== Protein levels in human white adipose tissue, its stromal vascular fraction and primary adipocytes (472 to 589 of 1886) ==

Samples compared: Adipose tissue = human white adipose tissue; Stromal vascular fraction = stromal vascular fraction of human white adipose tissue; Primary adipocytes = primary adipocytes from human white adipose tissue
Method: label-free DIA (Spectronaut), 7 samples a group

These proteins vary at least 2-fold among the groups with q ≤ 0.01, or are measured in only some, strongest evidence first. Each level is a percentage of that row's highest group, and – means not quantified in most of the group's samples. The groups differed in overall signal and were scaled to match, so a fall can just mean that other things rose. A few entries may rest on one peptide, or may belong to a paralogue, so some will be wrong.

PSMB5 Proteasome subunit beta type-5 [P28074] [Adipose tissue = 56, Stromal vascular fraction = 19, Primary adipocytes = 100]
PLXNB1 Plexin-B1 [O43157] [Adipose tissue = 100, Stromal vascular fraction = 22, Primary adipocytes = 79]
DCXR L-xylulose reductase [Q7Z4W1] [Adipose tissue = 59, Stromal vascular fraction = 19, Primary adipocytes = 100]
BCAP31 B-cell receptor-associated protein 31 [P51572] [Adipose tissue = 52, Stromal vascular fraction = 28, Primary adipocytes = 100]
HNRNPU Heterogeneous nuclear ribonucleoprotein U [Q00839] [Adipose tissue = 54, Stromal vascular fraction = 100, Primary adipocytes = 36]
ILF2 Interleukin enhancer-binding factor 2 [Q12905] [Adipose tissue = 51, Stromal vascular fraction = 100, Primary adipocytes = 29]
DHX9 ATP-dependent RNA helicase A [Q08211] [Adipose tissue = 51, Stromal vascular fraction = 100, Primary adipocytes = 37]
GOLT1B Vesicle transport protein GOT1B [Q9Y3E0] [Adipose tissue = 18, Stromal vascular fraction = 20, Primary adipocytes = 100]
DAG1 Dystroglycan 1 [Q14118] [Adipose tissue = 100, Stromal vascular fraction = 30, Primary adipocytes = 89]
RPL10 Large ribosomal subunit protein uL16 [P27635] [Adipose tissue = 20, Stromal vascular fraction = 33, Primary adipocytes = 100]
HMCN1 Hemicentin-1 [Q96RW7] [Adipose tissue = 15, Stromal vascular fraction = –, Primary adipocytes = 100]
PRR12 Proline-rich protein 12 [Q9ULL5] [Adipose tissue = 100, Stromal vascular fraction = 9, Primary adipocytes = –]
ADD3 Gamma-adducin [Q9UEY8] [Adipose tissue = 57, Stromal vascular fraction = 100, Primary adipocytes = 29]
HNRNPL Heterogeneous nuclear ribonucleoprotein L [P14866] [Adipose tissue = 52, Stromal vascular fraction = 100, Primary adipocytes = 27]
TSTD1 Thiosulfate:glutathione sulfurtransferase [Q8NFU3] [Adipose tissue = 73, Stromal vascular fraction = 20, Primary adipocytes = 100]
LAMA2 Laminin subunit alpha-2 [P24043] [Adipose tissue = 100, Stromal vascular fraction = 29, Primary adipocytes = 65]
WDR1 WD repeat-containing protein 1 [O75083] [Adipose tissue = 60, Stromal vascular fraction = 100, Primary adipocytes = 32]
HBB Hemoglobin subunit beta [P68871] [Adipose tissue = 100, Stromal vascular fraction = 41, Primary adipocytes = 7]
PIP4K2A Phosphatidylinositol 5-phosphate 4-kinase type-2 alpha [P48426] [Adipose tissue = 44, Stromal vascular fraction = 100, Primary adipocytes = 26]
SEPTIN8 Septin-8 [Q92599] [Adipose tissue = 89, Stromal vascular fraction = 100, Primary adipocytes = 28]
SRP9 Signal recognition particle 9 kDa protein [P49458] [Adipose tissue = 30, Stromal vascular fraction = 100, Primary adipocytes = 18]
ARPC4 Actin-related protein 2/3 complex subunit 4 [P59998] [Adipose tissue = 53, Stromal vascular fraction = 100, Primary adipocytes = 33]
SF3B1 Splicing factor 3B subunit 1 [O75533] [Adipose tissue = 50, Stromal vascular fraction = 100, Primary adipocytes = 33]
APBB1IP Amyloid beta A4 precursor protein-binding family B member 1-interacting protein [Q7Z5R6] [Adipose tissue = 74, Stromal vascular fraction = 30, Primary adipocytes = 100]
BRK1 Protein BRICK1 [Q8WUW1] [Adipose tissue = 52, Stromal vascular fraction = 100, Primary adipocytes = 14]
SORBS3 Vinexin [O60504] [Adipose tissue = 86, Stromal vascular fraction = 100, Primary adipocytes = 26]
HABP2 Factor VII-activating protease [Q14520] [Adipose tissue = 20, Stromal vascular fraction = 100, Primary adipocytes = –]
ATP1A1 Sodium/potassium-transporting ATPase subunit alpha-1 [P05023] [Adipose tissue = 56, Stromal vascular fraction = 100, Primary adipocytes = 32]
INF2 Inverted formin-2 [Q27J81] [Adipose tissue = 98, Stromal vascular fraction = 34, Primary adipocytes = 100]
MATN2 Matrilin-2 [O00339] [Adipose tissue = 100, Stromal vascular fraction = 11, Primary adipocytes = 23]
SNU13 Isoform of P55769, Ribonucloprotein [A0A3B3IUA2] [Adipose tissue = 55, Stromal vascular fraction = 100, Primary adipocytes = 28]
BRIX1 Ribosome biogenesis protein BRX1 homolog [Q8TDN6] [Adipose tissue = 28, Stromal vascular fraction = 100, Primary adipocytes = –]
SRRT Serrate RNA effector molecule homolog [Q9BXP5] [Adipose tissue = 48, Stromal vascular fraction = 100, Primary adipocytes = 31]
GIMAP1 GTPase IMAP family member 1 [Q8WWP7] [Adipose tissue = 26, Stromal vascular fraction = 100, Primary adipocytes = –]
GUSB Beta-glucuronidase [P08236] [Adipose tissue = 42, Stromal vascular fraction = 100, Primary adipocytes = 19]
OXCT1 Succinyl-CoA:3-ketoacid coenzyme A transferase 1, mitochondrial [P55809] [Adipose tissue = 56, Stromal vascular fraction = 32, Primary adipocytes = 100]
MAP3K20 Mitogen-activated protein kinase kinase kinase 20 [Q9NYL2] [Adipose tissue = 45, Stromal vascular fraction = 26, Primary adipocytes = 100]
ITIH2 Inter-alpha-trypsin inhibitor heavy chain H2 [P19823] [Adipose tissue = 14, Stromal vascular fraction = 100, Primary adipocytes = 15]
GPC6 Glypican-6 [Q9Y625] [Adipose tissue = 100, Stromal vascular fraction = 25, Primary adipocytes = 57]
ETFA Electron transfer flavoprotein subunit alpha, mitochondrial [P13804] [Adipose tissue = 24, Stromal vascular fraction = 28, Primary adipocytes = 100]
PXN Paxillin [P49023] [Adipose tissue = 66, Stromal vascular fraction = 100, Primary adipocytes = 27]
TOLLIP Toll-interacting protein [Q9H0E2] [Adipose tissue = 67, Stromal vascular fraction = 32, Primary adipocytes = 100]
NLRX1 NLR family member X1 [Q86UT6] [Adipose tissue = 24, Stromal vascular fraction = 28, Primary adipocytes = 100]
ECHS1 Enoyl-CoA hydratase, mitochondrial [P30084] [Adipose tissue = 39, Stromal vascular fraction = 27, Primary adipocytes = 100]
ATP5F1B ATP synthase F(1) complex subunit beta, mitochondrial [P06576] [Adipose tissue = 37, Stromal vascular fraction = 36, Primary adipocytes = 100]
TKT Transketolase [P29401] [Adipose tissue = 71, Stromal vascular fraction = 32, Primary adipocytes = 100]
ARHGAP45 Rho GTPase-activating protein 45 [Q92619] [Adipose tissue = 30, Stromal vascular fraction = 12, Primary adipocytes = 100]
NFIB Nuclear factor 1 B-type [O00712] [Adipose tissue = 45, Stromal vascular fraction = 100, Primary adipocytes = 28]
H2AC20/H2AC18 Histone H2A type 2-C [Q16777] [Adipose tissue = 15, Stromal vascular fraction = 100, Primary adipocytes = –]
IGKV3-7/IGKV3D-7/IGKV3-15 Probable non-functional immunoglobulin kappa variable 3-7 [A0A075B6H7] [Adipose tissue = 100, Stromal vascular fraction = 22, Primary adipocytes = –]
CD74 HLA class II histocompatibility antigen gamma chain [P04233] [Adipose tissue = 20, Stromal vascular fraction = 100, Primary adipocytes = –]
TMOD3 Tropomodulin-3 [Q9NYL9] [Adipose tissue = 91, Stromal vascular fraction = 100, Primary adipocytes = 31]
NPLOC4 Nuclear protein localization protein 4 homolog [Q8TAT6] [Adipose tissue = 54, Stromal vascular fraction = 37, Primary adipocytes = 100]
AP2A2 AP-2 complex subunit alpha-2 [O94973] [Adipose tissue = 49, Stromal vascular fraction = 100, Primary adipocytes = 29]
APOA2 Apolipoprotein A-II [P02652] [Adipose tissue = 100, Stromal vascular fraction = 18, Primary adipocytes = –]
GPAM Glycerol-3-phosphate acyltransferase 1, mitochondrial [Q9HCL2] [Adipose tissue = 53, Stromal vascular fraction = 30, Primary adipocytes = 100]
DECR2 Peroxisomal 2,4-dienoyl-CoA reductase [(3E)-enoyl-CoA-producing] [Q9NUI1] [Adipose tissue = 67, Stromal vascular fraction = 17, Primary adipocytes = 100]
LGALS1 Galectin-1 [P09382] [Adipose tissue = 83, Stromal vascular fraction = 32, Primary adipocytes = 100]
EIF4EBP1 Eukaryotic translation initiation factor 4E-binding protein 1 [Q13541] [Adipose tissue = 31, Stromal vascular fraction = 24, Primary adipocytes = 100]
PTBP1 Polypyrimidine tract-binding protein 1 [P26599] [Adipose tissue = 59, Stromal vascular fraction = 100, Primary adipocytes = 34]
SLC16A7 Monocarboxylate transporter 2 [O60669] [Adipose tissue = 74, Stromal vascular fraction = 25, Primary adipocytes = 100]
YLPM1 YLP motif-containing protein 1 [P49750] [Adipose tissue = 77, Stromal vascular fraction = 100, Primary adipocytes = 34]
PPP3CB Serine/threonine-protein phosphatase 2B catalytic subunit beta isoform [P16298] [Adipose tissue = 55, Stromal vascular fraction = 32, Primary adipocytes = 100]
POR NADPH--cytochrome P450 reductase [P16435] [Adipose tissue = 69, Stromal vascular fraction = 32, Primary adipocytes = 100]
PRXL2B Prostamide/prostaglandin F synthase [Q8TBF2] [Adipose tissue = 86, Stromal vascular fraction = 100, Primary adipocytes = 28]
PARP1 Poly [ADP-ribose] polymerase 1 [P09874] [Adipose tissue = 42, Stromal vascular fraction = 100, Primary adipocytes = 27]
STAG1 Cohesin subunit SA-1 [Q8WVM7] [Adipose tissue = 46, Stromal vascular fraction = 100, Primary adipocytes = 26]
PSME2 Proteasome activator complex subunit 2 [Q9UL46] [Adipose tissue = 46, Stromal vascular fraction = 100, Primary adipocytes = 26]
PCYT2 Ethanolamine-phosphate cytidylyltransferase [Q99447] [Adipose tissue = 69, Stromal vascular fraction = 26, Primary adipocytes = 100]
PRDX6 Peroxiredoxin-6 [P30041] [Adipose tissue = 90, Stromal vascular fraction = 30, Primary adipocytes = 100]
PGD 6-phosphogluconate dehydrogenase, decarboxylating [P52209] [Adipose tissue = 60, Stromal vascular fraction = 28, Primary adipocytes = 100]
RBM12 RNA-binding protein 12 [Q9NTZ6] [Adipose tissue = 49, Stromal vascular fraction = 100, Primary adipocytes = 27]
NTM Neurotrimin [Q9P121] [Adipose tissue = 100, Stromal vascular fraction = 21, Primary adipocytes = 41]
SMU1 WD40 repeat-containing protein SMU1 [Q2TAY7] [Adipose tissue = 41, Stromal vascular fraction = 100, Primary adipocytes = 29]
GLYAT Glycine N-acyltransferase [Q6IB77] [Adipose tissue = 59, Stromal vascular fraction = 26, Primary adipocytes = 100]
SYNE1 Nesprin-1 [Q8NF91] [Adipose tissue = 55, Stromal vascular fraction = 100, Primary adipocytes = 30]
ATP6V1F V-type proton ATPase subunit F [Q16864] [Adipose tissue = 31, Stromal vascular fraction = 27, Primary adipocytes = 100]
LYN Tyrosine-protein kinase Lyn [P07948] [Adipose tissue = 74, Stromal vascular fraction = 100, Primary adipocytes = 28]
DBN1 Drebrin [Q16643] [Adipose tissue = 73, Stromal vascular fraction = 100, Primary adipocytes = 28]
SERPINA3 Alpha-1-antichymotrypsin [P01011] [Adipose tissue = 100, Stromal vascular fraction = 36, Primary adipocytes = 8]
TUBB3 Tubulin beta-3 chain [Q13509] [Adipose tissue = 25, Stromal vascular fraction = 17, Primary adipocytes = 100]
PRKDC DNA-dependent protein kinase catalytic subunit [P78527] [Adipose tissue = 52, Stromal vascular fraction = 100, Primary adipocytes = 38]
FBLN5 Fibulin-5 [Q9UBX5] [Adipose tissue = 100, Stromal vascular fraction = 15, Primary adipocytes = –]
SCRN2 Secernin-2 [Q96FV2] [Adipose tissue = 52, Stromal vascular fraction = 22, Primary adipocytes = 100]
SH3BGRL Adapter SH3BGRL [O75368] [Adipose tissue = 82, Stromal vascular fraction = 100, Primary adipocytes = 33]
ORM1 Alpha-1-acid glycoprotein 1 [P02763] [Adipose tissue = 100, Stromal vascular fraction = 31, Primary adipocytes = 16]
PYCARD Apoptosis-associated speck-like protein containing a CARD [Q9ULZ3] [Adipose tissue = 29, Stromal vascular fraction = 100, Primary adipocytes = –]
TECR Very-long-chain enoyl-CoA reductase [Q9NZ01] [Adipose tissue = 47, Stromal vascular fraction = 29, Primary adipocytes = 100]
BPNT2 Golgi-resident adenosine 3',5'-bisphosphate 3'-phosphatase [Q9NX62] [Adipose tissue = 58, Stromal vascular fraction = 36, Primary adipocytes = 100]
LDHA L-lactate dehydrogenase A chain [P00338] [Adipose tissue = 65, Stromal vascular fraction = 33, Primary adipocytes = 100]
CD276 CD276 antigen [Q5ZPR3] [Adipose tissue = 62, Stromal vascular fraction = 100, Primary adipocytes = 30]
MAN2B2 Epididymis-specific alpha-mannosidase [Q9Y2E5] [Adipose tissue = 100, Stromal vascular fraction = 18, Primary adipocytes = 18]
ACYP2 Acylphosphatase-2 [P14621] [Adipose tissue = 61, Stromal vascular fraction = 22, Primary adipocytes = 100]
TM9SF4 Transmembrane 9 superfamily member 4 [Q92544] [Adipose tissue = 29, Stromal vascular fraction = 100, Primary adipocytes = 23]
NOP58 Nucleolar protein 58 [Q9Y2X3] [Adipose tissue = 36, Stromal vascular fraction = 100, Primary adipocytes = 17]
CPSF6 Cleavage and polyadenylation specificity factor subunit 6 [Q16630] [Adipose tissue = 50, Stromal vascular fraction = 100, Primary adipocytes = 26]
UBL4A Ubiquitin-like protein 4A [P11441] [Adipose tissue = 35, Stromal vascular fraction = 21, Primary adipocytes = 100]
PPFIBP1 Liprin-beta-1 [Q86W92] [Adipose tissue = 64, Stromal vascular fraction = 100, Primary adipocytes = 21]
GPX1 Glutathione peroxidase 1 [P07203] [Adipose tissue = 70, Stromal vascular fraction = 29, Primary adipocytes = 100]
QKI KH domain-containing RNA-binding protein QKI [Q96PU8] [Adipose tissue = 100, Stromal vascular fraction = 28, Primary adipocytes = 15]
PLCD3 1-phosphatidylinositol 4,5-bisphosphate phosphodiesterase delta-3 [Q8N3E9] [Adipose tissue = 46, Stromal vascular fraction = 22, Primary adipocytes = 100]
ABHD15 Protein ABHD15 [Q6UXT9] [Adipose tissue = 72, Stromal vascular fraction = 33, Primary adipocytes = 100]
ITGB2 Isoform of P05107, Integrin beta [A0A494C0X7] [Adipose tissue = 18, Stromal vascular fraction = 100, Primary adipocytes = 16]
SAFB Scaffold attachment factor B1 [Q15424] [Adipose tissue = 61, Stromal vascular fraction = 100, Primary adipocytes = 32]
NECAP2 Adaptin ear-binding coat-associated protein 2 [Q9NVZ3] [Adipose tissue = 68, Stromal vascular fraction = 100, Primary adipocytes = 37]
APOD Apolipoprotein D [P05090] [Adipose tissue = 100, Stromal vascular fraction = 96, Primary adipocytes = 25]
NOP56 Nucleolar protein 56 [O00567] [Adipose tissue = 45, Stromal vascular fraction = 100, Primary adipocytes = 31]
CAVIN2 Caveolae-associated protein 2 [O95810] [Adipose tissue = 57, Stromal vascular fraction = 27, Primary adipocytes = 100]
IGSF8 Immunoglobulin superfamily member 8 [Q969P0] [Adipose tissue = 69, Stromal vascular fraction = 29, Primary adipocytes = 100]
EPX Eosinophil peroxidase [P11678] [Adipose tissue = 20, Stromal vascular fraction = 100, Primary adipocytes = 13]
APOC4-APOC2 APOC4-APOC2 readthrough, Apolipoprotein C-II [K7ER74] [Adipose tissue = 100, Stromal vascular fraction = 56, Primary adipocytes = 17]
GIMAP4 GTPase IMAP family member 4 [Q9NUV9] [Adipose tissue = 48, Stromal vascular fraction = 100, Primary adipocytes = 16]
DPYD Dihydropyrimidine dehydrogenase [NADP(+)] [Q12882] [Adipose tissue = 10, Stromal vascular fraction = 17, Primary adipocytes = 100]
FAM50A Protein FAM50A [Q14320] [Adipose tissue = 44, Stromal vascular fraction = 100, Primary adipocytes = 17]
SNRPD1 Small nuclear ribonucleoprotein Sm D1 [P62314] [Adipose tissue = 73, Stromal vascular fraction = 100, Primary adipocytes = 31]
BAX Apoptosis regulator BAX [Q07812] [Adipose tissue = 37, Stromal vascular fraction = 100, Primary adipocytes = 29]
DNAJC8 DnaJ homolog subfamily C member 8 [O75937] [Adipose tissue = 40, Stromal vascular fraction = 100, Primary adipocytes = 20]
SART3 Spliceosome associated factor 3, U4/U6 recycling protein [Q15020] [Adipose tissue = 100, Stromal vascular fraction = 39, Primary adipocytes = 8]